Proteome of formatotrophic Escherichia coli strains with psFDH or cnFDH during mevalonate production [1-101 of 405]

These engineered Escherichia coli strains assimilate formate through the reductive glycine pathway, and all of them carry a plasmid with the mevalonate pathway, induced with IPTG. K4e relies on a single-subunit NAD-dependent formate dehydrogenase from Pseudomonas (psFDH). K4M* and the adaptively evolved K4Me1 and K4Me2 instead express the multi-subunit, molybdenum-dependent formate dehydrogenase complex of Cupriavidus necator (cnFDH, encoded by fdsGBACD) from a plasmid. Both evolved strains carry a lac operator mutation that raises cnFDH expression, and each also has a point mutation in the RNA polymerase gene rpoC.

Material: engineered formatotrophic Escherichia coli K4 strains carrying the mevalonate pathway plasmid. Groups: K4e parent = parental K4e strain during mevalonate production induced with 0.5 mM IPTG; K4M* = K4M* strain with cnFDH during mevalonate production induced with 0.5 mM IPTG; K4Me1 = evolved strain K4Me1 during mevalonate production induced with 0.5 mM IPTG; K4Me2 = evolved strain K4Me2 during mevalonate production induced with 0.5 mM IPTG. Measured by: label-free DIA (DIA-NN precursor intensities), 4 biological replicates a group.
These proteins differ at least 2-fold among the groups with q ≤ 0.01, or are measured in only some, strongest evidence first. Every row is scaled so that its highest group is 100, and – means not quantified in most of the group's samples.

Formate dehydrogenase (fdsA) [DSIGGIVSSR]: K4e parent = <1, K4M* = 61, K4Me1 = 72, K4Me2 = 100; Glutamate decarboxylase beta (gadB) [LKDGEDPGYTLYDLSER]: K4e parent = 100, K4M* = 29, K4Me1 = 5, K4Me2 = 8; Glutamate decarboxylase alpha (gadA) [AISTIAESK]: K4e parent = 100, K4M* = 18, K4Me1 = 4, K4Me2 = 7; Acid stress chaperone HdeB (hdeB) [AMTPVAWWMLHEETVYK]: K4e parent = 100, K4M* = 29, K4Me1 = 7, K4Me2 = 4; NAD-dependent formate dehydrogenase beta subunit (fdsB) [AVQVGGPLGAYLPESR]: K4e parent = 8, K4M* = 77, K4Me1 = 91, K4Me2 = 100; 3-keto-L-gulonate-6-phosphate decarboxylase UlaD (ulaD) [DAQAAGVAWGEADITAIKR]: K4e parent = 100, K4M* = <1, K4Me1 = –, K4Me2 = –; Alcohol dehydrogenase, propanol-preferring (adhP) [VVAVGLPPESMSLDIPR]: K4e parent = 100, K4M* = 44, K4Me1 = 26, K4Me2 = 9; Curved DNA-binding protein (cbpA) [IPAGVGNGQR]: K4e parent = 100, K4M* = 38, K4Me1 = 12, K4Me2 = 5; L-ribulose-5-phosphate 4-epimerase UlaF (ulaF) [HGPNAYYGQK]: K4e parent = 100, K4M* = <1, K4Me1 = –, K4Me2 = –; Outer membrane protein slp (slp) [SFVAVHNQPGLYVGQQAR]: K4e parent = 100, K4M* = 33, K4Me1 = 4, K4Me2 = 14; Maltose/maltodextrin import ATP-binding protein MalK (malK) [VNQVAEVLQLAHLLDR]: K4e parent = 4, K4M* = 28, K4Me1 = 100, K4Me2 = 52; Glycerol kinase (glpK) [MLEVLDIPR]: K4e parent = 10, K4M* = 23, K4Me1 = 31, K4Me2 = 100; Flavohemoprotein (hmp) [EAEIYNENASK]: K4e parent = <1, K4M* = 9, K4Me1 = 25, K4Me2 = 100; Maltose-binding periplasmic protein (malE) [FPQVAATGDGPDIIFWAHDR]: K4e parent = 11, K4M* = 35, K4Me1 = 100, K4Me2 = 49; Probable glutamate/gamma-aminobutyrate antiporter (gadC) [ANTGVTLEPINSQNAPK]: K4e parent = 100, K4M* = 50, K4Me1 = 10, K4Me2 = 11; Maltose operon periplasmic protein (malM) [GVGNSIPDIPDPVAR]: K4e parent = 7, K4M* = 39, K4Me1 = 100, K4Me2 = 59; Colicin I receptor (cirA) [VENKNPGNSSPITSESNTVDGK]: K4e parent = 7, K4M* = 44, K4Me1 = 100, K4Me2 = 89; Uncharacterized oxidoreductase YghA (yghA) [AAILNYSR]: K4e parent = 69, K4M* = 98, K4Me1 = 100, K4Me2 = 10; Dihydroxy-acid dehydratase (ilvD) [GIQLQVSDAELAAR]: K4e parent = 13, K4M* = 22, K4Me1 = 35, K4Me2 = 100; Glycine betaine/L-proline transport ATP-binding protein ProV (proV) [LLQDEDREYGYVIER]: K4e parent = 6, K4M* = 100, K4Me1 = 76, K4Me2 = 100; 2-methylcitrate synthase (prpC) [VIAGTGSDMYSAIIGAIGALR]: K4e parent = 2, K4M* = 100, K4Me1 = 3, K4Me2 = 23; Beta-galactosidase (lacZ) [LPSEFDLSAFLR]: K4e parent = 100, K4M* = 20, K4Me1 = 27, K4Me2 = 27; UPF0337 protein YjbJ (yjbJ) [EVVDWETR]: K4e parent = 100, K4M* = 77, K4Me1 = 28, K4Me2 = 6; Catalase HPII (katE) [GPTLLEDFILR]: K4e parent = 54, K4M* = 100, K4Me1 = 76, K4Me2 = 19; Thiazole synthase (thiG) [TAEEAIFAAHLAR]: K4e parent = 4, K4M* = 29, K4Me1 = 8, K4Me2 = 100; Phosphomethylpyrimidine synthase (thiC) [QGIITPEMEFIAIR]: K4e parent = 11, K4M* = 34, K4Me1 = 17, K4Me2 = 100; Branched-chain-amino-acid aminotransferase (ilvE) [AGGNYLSSLLVGSEAR]: K4e parent = 11, K4M* = 19, K4Me1 = 33, K4Me2 = 100; Uncharacterized oxidoreductase YbdH (ybdH) [LPPAFGLPGAK]: K4e parent = 8, K4M* = 20, K4Me1 = 40, K4Me2 = 100; Diguanylate cyclase DosC (dosC) [LIQDFDGIFNQTMR]: K4e parent = 80, K4M* = 100, K4Me1 = 89, K4Me2 = 5.
Lactose operon repressor (lacI) [ALADSLMQLAR]: K4e parent = 14, K4M* = 100, K4Me1 = 85, K4Me2 = 74; Acidic protein MsyB (msyB) [AAADEWDER]: K4e parent = 100, K4M* = 75, K4Me1 = 25, K4Me2 = 5; Galactoside O-acetyltransferase (lacA) [LFTDMCEGLPEKR]: K4e parent = 100, K4M* = 10, K4Me1 = 6, K4Me2 = 16; Acid stress chaperone HdeA (hdeA) [VKGEWDK]: K4e parent = 100, K4M* = 55, K4Me1 = 17, K4Me2 = 8; Uncharacterized protein YebV (yebV) [IGAFEIDDGELHGESPGDR]: K4e parent = 100, K4M* = 42, K4Me1 = 26, K4Me2 = 11; Putative acyl-CoA dehydrogenase AidB (aidB) [LSEQIQNDLLLR]: K4e parent = 100, K4M* = 46, K4Me1 = 6, K4Me2 = –; Protein PhnB (phnB) [FGVPWMINVVK]: K4e parent = 100, K4M* = 50, K4Me1 = 53, K4Me2 = 6; Transaldolase A (talA) [ACAEAGVFLISPFVGR]: K4e parent = 100, K4M* = 60, K4Me1 = 44, K4Me2 = 22; Chaperone protein ClpB (clpB) [VFVAEPSVEDTIAILR]: K4e parent = 100, K4M* = 39, K4Me1 = 25, K4Me2 = 27; Glutaredoxin-2 (grxB) [LIVKPNAVNGELSEDDIQLFPLLR]: K4e parent = 100, K4M* = 43, K4Me1 = 26, K4Me2 = 10; Uncharacterized sulfatase YdeN (ydeN) [PNIIVLTMDDLGYGQLPFDKGSFDPK]: K4e parent = 13, K4M* = 17, K4Me1 = 91, K4Me2 = 100; Deoxyribose-phosphate aldolase (deoC) [IATVTNFPHGNDDIDIALAETR]: K4e parent = 100, K4M* = 49, K4Me1 = 44, K4Me2 = 17; Aldehyde reductase YahK (yahK) [QPLEPMDITR]: K4e parent = 100, K4M* = 54, K4Me1 = 36, K4Me2 = 21; Acetolactate synthase isozyme 1 large subunit (ilvB) [IVTGIPGGSILPVYDALSQSTQIR]: K4e parent = 21, K4M* = 36, K4Me1 = 38, K4Me2 = 100; Chromosomal replication initiator protein DnaA (dnaA) [VIANANFTGR]: K4e parent = 11, K4M* = 57, K4Me1 = 40, K4Me2 = 100; Superoxide dismutase (sodC) [ATDAVIAPR]: K4e parent = 94, K4M* = 100, K4Me1 = 62, K4Me2 = 13; Chromosome partition protein MukB (mukB) [IASLSDSVSNAR]: K4e parent = 10, K4M* = 44, K4Me1 = 48, K4Me2 = 100; Glycine betaine-binding periplasmic protein (proX) [LFAIMQLPVADINAQNAIMHDGK]: K4e parent = 19, K4M* = 100, K4Me1 = 81, K4Me2 = 89; Starvation-sensing protein RspB (rspB) [FPIVIDWLSK]: K4e parent = 5, K4M* = 3, K4Me1 = 100, K4Me2 = 28; Ribosome modulation factor (rmf) [GYQAGIAGR]: K4e parent = 100, K4M* = 10, K4Me1 = 15, K4Me2 = 5; Uncharacterized protein YbaA (ybaA) [IVECWASDVPDGK]: K4e parent = 100, K4M* = 71, K4Me1 = 51, K4Me2 = 10; 2,5-diketo-D-gluconic acid reductase A (dkgA) [TPAQIVIR]: K4e parent = 100, K4M* = 87, K4Me1 = 69, K4Me2 = 11; Acetolactate synthase isozyme 1 small subunit (ilvN) [LEQMISQIDKLEDVVK]: K4e parent = 20, K4M* = 33, K4Me1 = 50, K4Me2 = 100; ATP phosphoribosyltransferase (hisG) [LDEVIALLPGAERPTILPLAGDQQR]: K4e parent = 19, K4M* = 38, K4Me1 = 42, K4Me2 = 100; Small heat shock protein IbpB (ibpB) [ITLALAGFR]: K4e parent = 8, K4M* = 28, K4Me1 = 100, K4Me2 = 32; 2-methylcitrate dehydratase (prpD) [EEILNAVSLAWVDGQSLR]: K4e parent = 22, K4M* = 95, K4Me1 = 59, K4Me2 = 100; Methylisocitrate lyase (prpB) [SAHVAMALYPLSAFR]: K4e parent = 14, K4M* = 100, K4Me1 = 34, K4Me2 = 64; Methionine aminotransferase (ybdL) [VDWQEFAALLSER]: K4e parent = –, K4M* = 4, K4Me1 = 18, K4Me2 = 100; Fumarate hydratase class I, aerobic (fumA) [VAPEALTLLAR]: K4e parent = 24, K4M* = 24, K4Me1 = 30, K4Me2 = 100.
PTS system N-acetylglucosamine-specific EIICBA component (nagE) [LVEEGAQVSAGQPILEMDLDYLNANAR]: K4e parent = 19, K4M* = 48, K4Me1 = 100, K4Me2 = 61; Uncharacterized protein YccJ (yccJ) [IWEEGSDEVLVK]: K4e parent = 100, K4M* = 74, K4Me1 = 25, K4Me2 = 15; Imidazole glycerol phosphate synthase subunit HisH (hisH) [MTDFGLPLPHMGWNR]: K4e parent = 12, K4M* = 46, K4Me1 = 50, K4Me2 = 100; Uncharacterized protein YdhS (ydhS) [VFIDNYAAIPSESIR]: K4e parent = 90, K4M* = 100, K4Me1 = 54, K4Me2 = 13; Superoxide dismutase (sodB) [SFELPALPYAK]: K4e parent = 100, K4M* = 26, K4Me1 = 24, K4Me2 = 20; Lon protease (lon) [TVLIPFENKR]: K4e parent = 4, K4M* = 21, K4Me1 = 67, K4Me2 = 100; Ribosome hibernation promoting factor (hpf) [MQLNITGNNVEITEALR]: K4e parent = 100, K4M* = 46, K4Me1 = 36, K4Me2 = 12; L-threonine dehydratase biosynthetic IlvA (ilvA) [ALIVMPTATADIK]: K4e parent = 4, K4M* = 8, K4Me1 = 16, K4Me2 = 100; Probable L,D-transpeptidase YnhG (ynhG) [LPPVVPAGPNNPLGR]: K4e parent = 97, K4M* = 100, K4Me1 = 56, K4Me2 = 26; Uncharacterized GST-like protein YibF (yibF) [DPLESLR]: K4e parent = 100, K4M* = 35, K4Me1 = 60, K4Me2 = 19; Bacterioferritin (bfr) [ILFLEGLPNLQDLGK]: K4e parent = 100, K4M* = 84, K4Me1 = 73, K4Me2 = 25; Multidrug resistance protein MdtE (mdtE) [AIGDQWVVTSGLQAGDR]: K4e parent = 100, K4M* = 15, K4Me1 = 6, K4Me2 = 13; Glutaredoxin-3 (grxC) [GGLDPLLK]: K4e parent = 100, K4M* = 75, K4Me1 = 37, K4Me2 = 11; Histidinol-phosphate aminotransferase (hisC) [STVTITDLAR]: K4e parent = 20, K4M* = 48, K4Me1 = 52, K4Me2 = 100; Trehalose-6-phosphate phosphatase (otsB) [TEPLTETPELSAK]: K4e parent = 100, K4M* = 81, K4Me1 = 28, K4Me2 = 13; 50S ribosomal protein L30 (rpmD) [ATLLGLGLR]: K4e parent = 100, K4M* = 28, K4Me1 = 24, K4Me2 = 17; Non-specific ribonucleoside hydrolase RihC (rihC) [NALQLLHFWNAEIPLAQGAAVPLVR]: K4e parent = 15, K4M* = 26, K4Me1 = 37, K4Me2 = 100; Multidrug efflux pump subunit AcrA (acrA) [AIFPNPDHTLLPGMFVR]: K4e parent = 28, K4M* = 72, K4Me1 = 100, K4Me2 = 81; Uncharacterized protein YccU (yccU) [DAGLNVVMDR]: K4e parent = 100, K4M* = 76, K4Me1 = 24, K4Me2 = 12; Molecular chaperone Hsp31 and glyoxalase 3 (hchA) [ILVIAADER]: K4e parent = 100, K4M* = 58, K4Me1 = 52, K4Me2 = 15; Transketolase 2 (tktB) [HNGPTALILSR]: K4e parent = 100, K4M* = 62, K4Me1 = 55, K4Me2 = 24; Uncharacterized protein YcaC (ycaC) [NNVLALGDLAK]: K4e parent = 100, K4M* = 37, K4Me1 = 29, K4Me2 = 12; Aerobic glycerol-3-phosphate dehydrogenase (glpD) [DDIVWTYSGVR]: K4e parent = 22, K4M* = 21, K4Me1 = 78, K4Me2 = 100; D-methionine-binding lipoprotein MetQ (metQ) [IVELEAPQLPR]: K4e parent = 29, K4M* = 59, K4Me1 = 75, K4Me2 = 100; DNA protection during starvation protein (dps) [TALIDHLDTMAER]: K4e parent = 100, K4M* = 65, K4Me1 = 41, K4Me2 = 33; Alpha,alpha-trehalose-phosphate synthase (otsA) [GDVQAYQDIR]: K4e parent = 100, K4M* = 82, K4Me1 = 51, K4Me2 = 13; Cystathionine beta-lyase MetC (metC) [VAEWLAEHPQVAR]: K4e parent = 31, K4M* = 45, K4Me1 = 53, K4Me2 = 100; Uncharacterized protein YgaM (ygaM) [MFNRPNR]: K4e parent = 100, K4M* = 68, K4Me1 = 58, K4Me2 = 10; Osmotically-inducible protein Y (osmY) [LLADDIVPSR]: K4e parent = 100, K4M* = 85, K4Me1 = 50, K4Me2 = 23.
5,10-methylenetetrahydrofolate reductase (metF) [AITQFFFDVESYLR]: K4e parent = 19, K4M* = 48, K4Me1 = 58, K4Me2 = 100; Outer membrane protein F (ompF) [YDANNIYLAANYGETR]: K4e parent = 22, K4M* = 59, K4Me1 = 78, K4Me2 = 100; Amidophosphoribosyltransferase (purF) [FPNVYGIDMPSATELIAHGR]: K4e parent = 35, K4M* = 28, K4Me1 = 8, K4Me2 = 100; Putative osmoprotectant uptake system substrate-binding protein OsmF (osmF) [VQLGTTPVVR]: K4e parent = 82, K4M* = 100, K4Me1 = 77, K4Me2 = 17; Quinone oxidoreductase 1 (qorA) [AIGINFIDTYIR]: K4e parent = 100, K4M* = 63, K4Me1 = 69, K4Me2 = 28; Probable L,D-transpeptidase ErfK/SrfK (erfK) [SGSQLTIPQQLILPDTVR]: K4e parent = 90, K4M* = 100, K4Me1 = 66, K4Me2 = 20; Peptidase B (pepB) [AVDLISNVAGDR]: K4e parent = 36, K4M* = 39, K4Me1 = 74, K4Me2 = 100; Biopolymer transport protein ExbB (exbB) [SLNQANDIAADFGSK]: K4e parent = 18, K4M* = 70, K4Me1 = 100, K4Me2 = 41; Magnesium-transporting ATPase, P-type 1 (mgtA) [IDEIPFDFER]: K4e parent = 24, K4M* = 82, K4Me1 = 53, K4Me2 = 100; Homoserine O-succinyltransferase (metA) [LLSNSPLQVDIQLLR]: K4e parent = 24, K4M* = 36, K4Me1 = 38, K4Me2 = 100; D-amino acid dehydrogenase small subunit (dadA) [TPAIPYEDLSVAR]: K4e parent = 27, K4M* = 64, K4Me1 = 48, K4Me2 = 100; Arylsulfatase (aslA) [VPTFVYWK]: K4e parent = 19, K4M* = 36, K4Me1 = 68, K4Me2 = 100; Protein PhnA (phnA) [DANGNLLADGDSVTIIK]: K4e parent = 100, K4M* = 32, K4Me1 = 29, K4Me2 = 17; 1-(5-phosphoribosyl)-5-[(5-phosphoribosylamino)methylideneamino] imidazole-4-carboxamide isomerase (hisA) [MIIPALDLIDGTVVR]: K4e parent = 18, K4M* = 46, K4Me1 = 46, K4Me2 = 100.

The acid-resistance system (gadA, gadB, gadC, hdeB) is highest in K4e and much lower in the cnFDH strains. The cnFDH subunits fdsA and fdsB are low in K4e. Beyond the FDH swap, the strains also differ in evolved mutations such as those in rpoC, so not every difference can be credited to the formate dehydrogenase.